== Proteins released into the culture medium by human U937 cells during TNF-induced apoptosis and necroptosis ==

U937 is a human histiocytic lymphoma line with monocytic features, and here its culture supernatant was sampled 3 and 7 hours after treatment. The treatments were TNF alone, a Smac mimetic alone (an antagonist of IAP proteins), or both together, which drives caspase-dependent apoptosis. A further group received both plus the pan-caspase inhibitor IDN-6556 (emricasan), which diverts the cells into RIPK3- and MLKL-dependent necroptosis; untreated cultures served as controls. Cells and debris were removed by centrifugation and filtration before the released proteins were analysed.

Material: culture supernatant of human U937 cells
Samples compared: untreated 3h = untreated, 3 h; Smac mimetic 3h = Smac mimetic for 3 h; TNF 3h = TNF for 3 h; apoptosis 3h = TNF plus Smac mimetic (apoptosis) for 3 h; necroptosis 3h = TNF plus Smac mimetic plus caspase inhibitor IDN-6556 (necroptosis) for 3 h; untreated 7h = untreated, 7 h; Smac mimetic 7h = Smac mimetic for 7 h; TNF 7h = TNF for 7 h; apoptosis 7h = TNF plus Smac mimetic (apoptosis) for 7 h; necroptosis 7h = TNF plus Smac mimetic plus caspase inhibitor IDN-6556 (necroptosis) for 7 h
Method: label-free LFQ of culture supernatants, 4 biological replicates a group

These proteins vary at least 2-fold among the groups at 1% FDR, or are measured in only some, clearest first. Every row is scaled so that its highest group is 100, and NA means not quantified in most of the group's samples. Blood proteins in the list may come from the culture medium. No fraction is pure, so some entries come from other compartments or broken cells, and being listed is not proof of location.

gene	description	untreated 3h	Smac mimetic 3h	TNF 3h	apoptosis 3h	necroptosis 3h	untreated 7h	Smac mimetic 7h	TNF 7h	apoptosis 7h	necroptosis 7h
TFRC	Transferrin receptor protein 1	5	3	8	8	100	6	6	10	13	14
QSOX1	Sulfhydryl oxidase 1	46	34	63	43	17	80	100	75	56	4
NUCB1	Nucleobindin-1	26	13	27	18	11	69	100	59	39	1
IGFBP2	Insulin-like growth factor-binding protein 2	43	39	68	62	28	84	100	92	61	4
CLEC11A	C-type lectin domain family 11 member A	54	51	71	57	32	90	100	67	62	3
H4C1	Histone H4	23	28	44	44	9	18	24	54	100	3
LRG1	Leucine-rich alpha-2-glycoprotein	38	42	64	43	27	86	100	80	58	4
CST7	Cystatin-F	63	50	100	45	41	81	68	70	78	5
TOP2B	DNA topoisomerase 2-beta	10	11	15	17	34	7	9	25	45	100
H2AC18/H2AC20	Histone H2A type 2-A	9	15	24	38	6	11	17	39	100	2
SORL1	Sortilin-related receptor	3	4	15	14	100	9	9	9	17	4
CLSTN1	Calsyntenin-1	28	30	42	47	8	99	100	49	51	1
ADAR	Double-stranded RNA-specific adenosine deaminase	6	8	10	6	24	6	8	11	18	100
ANXA5	Annexin A5	100	83	69	45	15	69	63	43	28	6
LAIR1	Leukocyte-associated immunoglobulin-like receptor 1	25	18	75	76	100	27	34	58	72	8
SRGN	Serglycin	56	53	100	70	24	86	94	64	67	7
IGF2R	Cation-independent mannose-6-phosphate receptor	5	8	10	8	100	13	8	16	18	18
IGFBP7	Insulin-like growth factor-binding protein 7	62	43	64	49	17	100	97	84	66	6
H3-3A	Histone H3.3	36	40	61	60	14	32	40	97	100	9
B2M	Beta-2-microglobulin	55	42	53	42	14	76	100	46	39	9
APLP2	Amyloid beta precursor like protein 2	59	39	77	72	27	100	80	70	43	9
APP	Amyloid-beta precursor protein	57	45	100	79	22	93	99	84	40	9
RBM39	RNA-binding protein 39	14	11	18	19	41	17	9	22	41	100
ACY1	Aminoacylase-1	87	100	95	90	70	86	85	74	77	16
H1-5	Histone H1.5	49	30	55	100	18	41	47	90	81	10
H2BC12/H2BC4/H2BC12L	Histone H2B type 1-K	37	31	57	68	11	40	34	49	100	6
H1-3	Histone H1.3	33	30	55	57	14	40	42	97	100	13
SIRPA	Tyrosine-protein phosphatase non-receptor type substrate 1	15	9	76	100	41	29	32	50	60	12
MRC2	C-type mannose receptor 2	17	9	77	83	100	19	22	54	57	8
RPL29	Large ribosomal subunit protein eL29	100	90	94	99	34	94	91	84	60	18
XRN2	5'-3' exoribonuclease 2	9	9	20	15	31	12	12	20	30	100
TPSAB1/TPSB2	Tryptase alpha/beta-1	67	51	98	65	30	86	99	100	56	9
SERPINB1	Leukocyte elastase inhibitor	91	93	100	84	39	85	86	70	78	20
FBL	rRNA 2'-O-methyltransferase fibrillarin	8	12	15	26	21	10	8	18	67	100
DDX5	Probable ATP-dependent RNA helicase DDX5	22	22	23	29	61	27	22	37	52	100
H2AZ1/H2AZ2	Histone H2A.Z	17	24	29	49	7	16	27	91	100	5
ANXA1	Annexin A1	55	49	72	43	18	72	52	80	100	10
SDF4	45 kDa calcium-binding protein	64	63	98	72	43	82	78	100	53	14
NUCB2	Nucleobindin-2	36	29	40	32	25	94	100	54	45	15
RPL35	Large ribosomal subunit protein uL29	100	75	80	77	32	66	78	54	50	16
CCAR2	Cell cycle and apoptosis regulator protein 2	28	25	34	39	65	26	28	63	73	100
SMU1	WD40 repeat-containing protein SMU1	31	30	34	41	70	24	28	72	98	100
RETN	Resistin	35	33	55	58	58	100	99	78	53	12
CELF2	CUGBP Elav-like family member 2	21	22	23	37	51	31	15	50	62	100
CTSA	Lysosomal protective protein	22	22	23	19	100	26	42	18	26	10
PTX3	Pentraxin-related protein PTX3	NA	NA	70	41	12	11	15	100	81	NA
SNRNP200	U5 small nuclear ribonucleoprotein 200 kDa helicase	25	29	31	31	60	28	30	53	72	100
GLB1	Beta-galactosidase	17	13	20	17	100	20	20	19	15	23
TARDBP	TAR DNA-binding protein 43	22	15	16	22	40	11	18	28	23	100
LMNB1	Lamin-B1	36	32	44	55	16	46	48	78	80	100
PRPF8	Pre-mRNA-processing-splicing factor 8	24	23	27	36	60	27	29	48	65	100
RANBP2	E3 SUMO-protein ligase RanBP2	10	8	24	26	29	22	28	54	67	100
CCN3	CCN family member 3	21	27	36	48	15	100	81	92	35	NA
RPS15	Small ribosomal subunit protein uS19	100	66	70	68	19	83	82	87	43	21
LMNB2	Lamin-B2	17	30	35	39	13	39	33	84	96	100
ITM2B	Integral membrane protein 2B	46	33	40	43	10	60	100	54	48	NA
EMILIN2	EMILIN-2	35	13	33	25	12	74	64	100	33	6
RPL19	Large ribosomal subunit protein eL19	90	89	87	77	33	100	72	59	56	25
ESYT1	Extended synaptotagmin-1	22	NA	19	62	21	26	21	86	100	73
HEXA	Beta-hexosaminidase subunit alpha	16	17	17	19	100	20	18	24	28	33
SHMT2	Serine hydroxymethyltransferase, mitochondrial	77	100	92	82	26	87	73	47	41	24
CST3	Cystatin-C	40	38	47	59	32	100	80	74	61	5
MACROH2A1	Core histone macro-H2A.1	19	28	37	44	16	31	38	72	100	11
NOP58	Nucleolar protein 58	18	9	21	24	13	17	15	22	28	100
CHD4	Chromodomain-helicase-DNA-binding protein 4	21	18	24	22	48	24	28	50	63	100
CD33	Myeloid cell surface antigen CD33	16	NA	49	65	100	15	46	56	74	14
MAN2B1	Lysosomal alpha-mannosidase	13	21	22	27	100	28	25	28	26	42
MATR3	Matrin-3	27	27	35	40	76	37	39	68	98	100
EFTUD2	116 kDa U5 small nuclear ribonucleoprotein component	32	34	34	41	66	38	37	57	73	100
PTMA	Prothymosin alpha	100	48	99	63	18	73	44	20	9	77
SNRNP40	U5 small nuclear ribonucleoprotein 40 kDa protein	28	33	31	24	72	24	28	45	69	100
AHNAK	Neuroblast differentiation-associated protein AHNAK	11	26	24	28	33	24	14	55	70	100
PDCD11	Protein RRP5 homolog	17	11	11	20	14	13	16	12	29	100
ATP5F1B	ATP synthase F(1) complex subunit beta, mitochondrial	100	78	87	95	57	98	85	71	46	16
NONO	Non-POU domain-containing octamer-binding protein	30	31	43	48	68	38	38	53	65	100
ECM1	Extracellular matrix protein 1	43	39	80	49	32	100	88	97	54	15
GLG1	Golgi apparatus protein 1	NA	7	11	15	100	10	9	14	14	16
MTA2	Metastasis-associated protein MTA2	28	25	27	49	70	35	32	62	94	100
DDX21	Nucleolar RNA helicase 2	35	26	44	44	47	31	29	49	64	100
HNRNPA3	Heterogeneous nuclear ribonucleoprotein A3	23	21	27	27	42	29	20	35	33	100
MACF1	Microtubule-actin cross-linking factor 1, isoforms 1/2/3/4/5	24	23	27	24	33	15	36	55	100	83
LYAR	Cell growth-regulating nucleolar protein	32	26	44	55	77	28	28	61	67	100
HNRNPH2	Heterogeneous nuclear ribonucleoprotein H2	19	11	15	25	59	NA	NA	21	36	100
DAG1	Dystroglycan 1	24	27	57	74	78	67	93	100	99	18
DHX9	ATP-dependent RNA helicase A	30	31	36	43	64	34	32	54	72	100
NUDT21	Cleavage and polyadenylation specificity factor subunit 5	37	32	20	51	85	42	29	54	59	100
CPSF6	Cleavage and polyadenylation specificity factor subunit 6	31	28	30	36	52	37	36	41	53	100
PRKDC	DNA-dependent protein kinase catalytic subunit	42	42	43	46	87	40	41	48	65	100
HEXB	Beta-hexosaminidase subunit beta	29	25	39	34	100	35	40	28	28	22
ATP5F1A	ATP synthase F(1) complex subunit alpha, mitochondrial	97	96	90	91	68	95	100	63	39	22
CTSB	Cathepsin B	53	31	58	48	72	91	87	100	58	13
DYNLL1	Dynein light chain 1, cytoplasmic	28	32	29	32	46	23	27	34	36	100
SCPEP1	Retinoid-inducible serine carboxypeptidase	NA	50	21	24	100	42	59	41	30	15
RFC5	Replication factor C subunit 5	NA	NA	NA	NA	18	NA	NA	34	23	100
PPT1	Palmitoyl-protein thioesterase 1	27	25	41	20	100	70	51	38	30	21
PARP1	Poly [ADP-ribose] polymerase 1	39	41	45	58	75	50	47	79	88	100
SRRM1	Serine/arginine repetitive matrix protein 1	NA	30	17	35	66	29	34	35	58	100
GLUD1	Glutamate dehydrogenase 1, mitochondrial	80	67	100	99	39	89	77	58	34	27
SF3B1	Splicing factor 3B subunit 1	34	31	33	36	56	34	36	58	66	100
NUMA1	Nuclear mitotic apparatus protein 1	28	13	37	32	24	32	19	66	100	78
ILF2	Interleukin enhancer-binding factor 2	25	28	28	22	84	26	34	50	100	98
GLA	Alpha-galactosidase A	30	26	33	38	100	35	47	36	33	20
SSBP1	Single-stranded DNA-binding protein, mitochondrial	100	82	74	88	36	78	83	59	40	20
GTF2F1	General transcription factor IIF subunit 1	32	25	30	38	54	40	44	64	74	100
RBX1	E3 ubiquitin-protein ligase RBX1	71	73	75	87	74	100	72	45	23	53
KHSRP	Far upstream element-binding protein 2	39	42	44	54	80	50	52	68	76	100
SMARCA5	SWI/SNF-related matrix-associated actin-dependent regulator of chromatin subfamily A member 5	33	20	41	46	37	28	35	52	100	76
CPNE1	Copine-1	43	36	37	41	40	61	51	68	100	23
CTSC	Dipeptidyl peptidase 1	31	24	39	38	100	42	42	20	24	23
RENBP	N-acylglucosamine 2-epimerase	100	81	89	89	45	71	60	58	43	28
GAA	Lysosomal alpha-glucosidase	28	25	24	24	100	21	33	35	16	25
USP39	Ubiquitin carboxyl-terminal hydrolase 39	17	25	31	19	52	NA	30	58	62	100
TOP2A	DNA topoisomerase 2-alpha	23	32	43	43	51	29	36	56	88	100
TPR	Nucleoprotein TPR	39	26	28	27	23	36	34	49	47	100
SNX3	Sorting nexin-3	100	55	89	76	25	66	47	27	16	35
SON	Protein SON	22	37	43	59	46	31	39	76	100	35
UBL5	Ubiquitin-like protein 5	99	58	100	77	25	60	65	26	15	25
DDX17	Probable ATP-dependent RNA helicase DDX17	39	36	34	50	71	41	48	51	78	100
CTSZ	Cathepsin Z	60	40	76	58	100	63	72	54	22	20
SRSF7	Serine/arginine-rich splicing factor 7	27	37	38	45	45	33	30	45	49	100
RPL26	Large ribosomal subunit protein uL24	100	92	85	68	33	88	67	54	44	41
SNU13	NHP2-like protein 1	26	29	36	43	35	32	38	68	69	100
HNRNPH1	Heterogeneous nuclear ribonucleoprotein H	34	43	40	50	94	37	38	48	65	100
ICAM1	Intercellular adhesion molecule 1	NA	NA	NA	25	24	16	NA	100	36	27
PUF60	Poly(U)-binding-splicing factor PUF60	37	52	48	54	67	49	53	91	100	79
RAVER1	Ribonucleoprotein PTB-binding 1	16	NA	NA	NA	18	NA	NA	42	52	100
TCERG1	Transcription elongation regulator 1	32	18	28	29	57	27	28	57	63	100
HSPE1	10 kDa heat shock protein, mitochondrial	93	82	78	75	40	100	86	74	46	29
DYNC1H1	Cytoplasmic dynein 1 heavy chain 1	37	44	37	39	54	40	42	50	51	100
GRPEL1	GrpE protein homolog 1, mitochondrial	100	69	86	86	32	89	67	54	32	61
PRKCD	Protein kinase C delta type	96	100	79	68	66	79	76	54	31	61
CYCS	Cytochrome c	79	81	91	100	49	56	60	43	75	25
PTBP1	Polypyrimidine tract-binding protein 1	45	44	40	58	78	44	49	72	85	100
PRPF19	Pre-mRNA-processing factor 19	33	39	35	40	74	34	36	56	86	100
H2AC21	Histone H2A type 2-B	NA	18	74	78	NA	NA	79	93	100	NA
SNX12	Sorting nexin-12	100	54	75	63	28	91	57	42	35	23
CTSD	Cathepsin D	34	43	39	40	100	57	71	50	42	25
DLD	Dihydrolipoyl dehydrogenase, mitochondrial	87	72	100	93	39	97	67	44	44	27
COPG1	Coatomer subunit gamma-1	38	38	24	39	70	46	42	48	62	100
IGFBP4	Insulin-like growth factor-binding protein 4	42	50	92	66	27	100	95	75	50	NA
RBM14	RNA-binding protein 14	32	27	28	45	69	38	43	42	36	100
ALYREF	THO complex subunit 4	24	36	44	49	69	39	21	43	80	100
CD44	CD44 antigen	36	21	58	79	100	75	52	59	94	30
ELAVL1	ELAV-like protein 1	44	45	49	53	75	46	50	63	67	100
LRRC59	Leucine-rich repeat-containing protein 59	45	31	36	25	74	33	33	30	33	100
PTER	N-acetyltaurine hydrolase	96	85	85	91	73	79	100	82	62	36
IRF2BP2	Interferon regulatory factor 2-binding protein 2	31	44	44	43	74	41	38	63	70	100
CNPY2	Protein canopy homolog 2	60	63	53	51	48	61	57	50	21	100
SUPT16H	FACT complex subunit SPT16	45	57	53	65	81	53	46	85	95	100
HMGB2	High mobility group protein B2	48	53	50	60	65	43	38	56	66	100
RPL18A	Large ribosomal subunit protein eL20	93	100	94	80	46	87	78	69	61	43
HMGCS1	Hydroxymethylglutaryl-CoA synthase, cytoplasmic	70	67	68	62	57	84	100	86	72	31
HNRNPM	Heterogeneous nuclear ribonucleoprotein M	36	32	48	44	74	45	41	47	74	100
RPL13	Large ribosomal subunit protein eL13	71	85	91	100	48	93	80	72	75	32
ZNF207	BUB3-interacting and GLEBS motif-containing protein ZNF207	35	36	39	50	83	68	49	92	87	100
DHX15	ATP-dependent RNA helicase DHX15	45	54	53	64	91	58	46	78	92	100
SNRPA1	U2 small nuclear ribonucleoprotein A'	41	42	51	56	75	54	41	71	93	100
EFHD2	EF-hand domain-containing protein D2	98	84	86	83	34	100	96	81	54	29
HMGB1/HMGB1P1	High mobility group protein B1	38	42	33	34	59	37	28	48	56	100
HDAC2	Histone deacetylase 2	32	37	42	45	61	33	37	57	57	100
TMPO	Lamina-associated polypeptide 2, isoform alpha	39	44	44	48	86	55	51	97	85	100
SNRPA	U1 small nuclear ribonucleoprotein A	32	36	31	45	60	45	30	43	96	100
MNDA	Myeloid cell nuclear differentiation antigen	49	47	59	59	80	50	52	90	100	86
COTL1	Coactosin-like protein	92	72	91	69	47	100	77	66	43	36
ILF3	Interleukin enhancer-binding factor 3	41	47	46	50	73	50	48	83	82	100
DCTPP1	dCTP pyrophosphatase 1	76	93	95	72	63	72	100	84	54	39
HNRNPF	Heterogeneous nuclear ribonucleoprotein F	42	44	49	56	79	53	52	67	77	100
CASP3	Caspase-3	100	96	87	91	50	88	84	40	58	30
RPL8	Large ribosomal subunit protein uL2	98	92	100	91	50	99	87	84	85	47
RPS23	Small ribosomal subunit protein uS12	76	65	71	66	34	60	51	44	30	100
SERPINB6	Serpin B6	85	91	100	84	74	88	98	84	74	28
DEK	Protein DEK	39	41	45	58	30	52	52	82	100	57
AAMP	Angio-associated migratory cell protein	78	60	67	64	59	57	100	53	43	36
VBP1	Prefoldin subunit 3	100	70	75	73	47	80	82	72	70	32
SMC1A	Structural maintenance of chromosomes protein 1A	46	42	41	53	53	42	39	59	78	100
SRRT	Serrate RNA effector molecule homolog	33	35	38	39	54	42	34	55	69	100
PHF5A	PHD finger-like domain-containing protein 5A	44	35	49	54	67	58	65	66	87	100
RPL3	Large ribosomal subunit protein uL3	84	85	93	100	51	86	68	52	62	46
ITPA	Inosine triphosphate pyrophosphatase	86	94	100	96	64	83	77	86	69	45
PYM1	Partner of Y14 and mago	100	93	73	83	65	98	76	80	52	40
PRCP	Lysosomal Pro-X carboxypeptidase	31	32	40	32	100	40	34	38	33	31
PAFAH1B3	Platelet-activating factor acetylhydrolase IB subunit alpha1	100	100	98	87	84	99	91	85	84	44
PPA2	Inorganic pyrophosphatase 2, mitochondrial	75	78	86	89	68	100	78	82	56	37
DNAJA1	DnaJ homolog subfamily A member 1	38	36	32	38	70	46	34	50	62	100
PSMA2	Proteasome subunit alpha type-2	100	62	66	65	35	75	70	43	29	32
POLR2A	DNA-directed RNA polymerase II subunit RPB1	45	40	59	54	77	46	68	100	75	65
PUS1	Pseudouridylate synthase 1 homolog	30	31	32	40	44	39	35	38	45	100
MYL12B/MYL12A/MYL9	Myosin regulatory light chain 12B	58	50	52	56	100	56	76	32	79	99
FEN1	Flap endonuclease 1	54	63	44	49	100	58	63	63	89	100
API5	Apoptosis inhibitor 5	42	49	41	38	69	66	50	62	89	100
U2AF2	Splicing factor U2AF 65 kDa subunit	37	37	41	59	66	43	54	75	100	78
PSMA3	Proteasome subunit alpha type-3	100	98	84	88	74	81	70	80	76	36
STMN1	Stathmin	100	90	89	77	66	72	85	64	65	40
ADAM10	Disintegrin and metalloproteinase domain-containing protein 10	37	40	61	51	36	91	100	65	50	NA
CFL1	Cofilin-1	98	100	96	96	68	83	98	82	78	49
MESD	LRP chaperone MESD	76	68	74	75	71	78	76	68	41	100
TRA2A	Transformer-2 protein homolog alpha	34	49	49	62	37	37	39	47	42	100
CKAP5	Cytoskeleton-associated protein 5	48	37	39	40	76	42	45	68	71	100
EEF1E1	Eukaryotic translation elongation factor 1 epsilon-1	37	40	32	33	69	36	31	32	59	100
WDR1	WD repeat-containing protein 1	96	90	89	84	64	100	78	68	61	41
RBMX/RBMXL1	RNA-binding motif protein, X chromosome	49	38	38	48	54	45	43	60	76	100
PIR	Pirin	65	91	100	72	48	67	71	42	38	35
HEBP2	Heme-binding protein 2	93	93	100	98	80	86	89	74	63	45
NAPRT	Nicotinate phosphoribosyltransferase	100	89	89	82	54	76	69	57	60	43
HNRNPU	Heterogeneous nuclear ribonucleoprotein U	57	48	54	64	81	58	45	71	100	100
RPL35A	Large ribosomal subunit protein eL33	94	85	100	69	43	77	81	48	40	62
CBX5	Chromobox protein homolog 5	43	40	34	55	52	51	43	48	59	100
GLOD4	Glyoxalase domain-containing protein 4	96	93	100	85	54	81	96	81	68	45
SNW1	SNW domain-containing protein 1	43	51	37	54	52	48	54	97	100	40
CUL4A	Cullin-4A	52	50	45	54	74	52	57	63	72	100
EIPR1	EARP and GARP complex-interacting protein 1	61	74	72	73	36	100	53	67	64	NA
GTF2I	General transcription factor II-I	41	48	46	52	96	58	55	85	100	96
PLPBP	Pyridoxal phosphate homeostasis protein	95	98	76	83	77	95	95	100	73	38
COLGALT1	Procollagen galactosyltransferase 1	88	94	90	100	67	83	63	55	39	85
SFPQ	Splicing factor, proline- and glutamine-rich	42	36	45	57	55	39	44	65	70	100
HNRNPL	Heterogeneous nuclear ribonucleoprotein L	50	41	56	64	68	50	37	55	70	100
DDX46	Probable ATP-dependent RNA helicase DDX46	49	43	55	67	72	62	42	71	86	100
EIF1AX/EIF1AY	Eukaryotic translation initiation factor 1A, X-chromosomal	100	100	87	85	51	89	83	75	80	49
GNL3	Guanine nucleotide-binding protein-like 3	43	40	56	61	53	47	44	46	85	100
ANXA2/ANXA2P2	Annexin A2	83	84	83	65	57	100	88	100	94	41
BLVRB	Flavin reductase (NADPH)	98	100	97	71	84	85	79	58	46	61
HADH	Hydroxyacyl-coenzyme A dehydrogenase, mitochondrial	100	82	95	91	39	83	95	51	47	46
DPP3	Dipeptidyl peptidase 3	95	83	91	88	70	98	100	94	80	47
RPL6	Large ribosomal subunit protein eL6	90	94	96	88	48	100	80	68	61	75
DHPS	Deoxyhypusine synthase	100	84	82	84	66	89	73	81	67	46
CREG1	Protein CREG1	NA	NA	NA	NA	100	NA	NA	NA	NA	44
MDH1	Malate dehydrogenase, cytoplasmic	99	97	93	90	74	97	100	77	74	48
WDR5	WD repeat-containing protein 5	44	45	53	69	100	52	45	75	63	83
EIF3L	Eukaryotic translation initiation factor 3 subunit L	45	65	65	57	67	63	45	56	69	100
HNRNPUL2	Heterogeneous nuclear ribonucleoprotein U-like protein 2	47	48	59	74	79	60	61	85	100	90

Lysosomal and endosomal proteins, including the transferrin receptor, sortilin-related receptor, the cation-independent mannose-6-phosphate receptor and alpha-galactosidase A, reach their highest levels early in necroptosis, in line with lysosomal exocytosis. Core histones peak in late apoptosis and are at their lowest in late necroptosis. By late necroptosis, nuclear proteins such as TOP2B, ADAR and RBM39 are at their highest, as expected once dying cells release their contents through ruptured membranes. At the same time, conventionally secreted proteins such as QSOX1, NUCB1 and IGFBP2 are at their lowest, in line with reduced conventional secretion.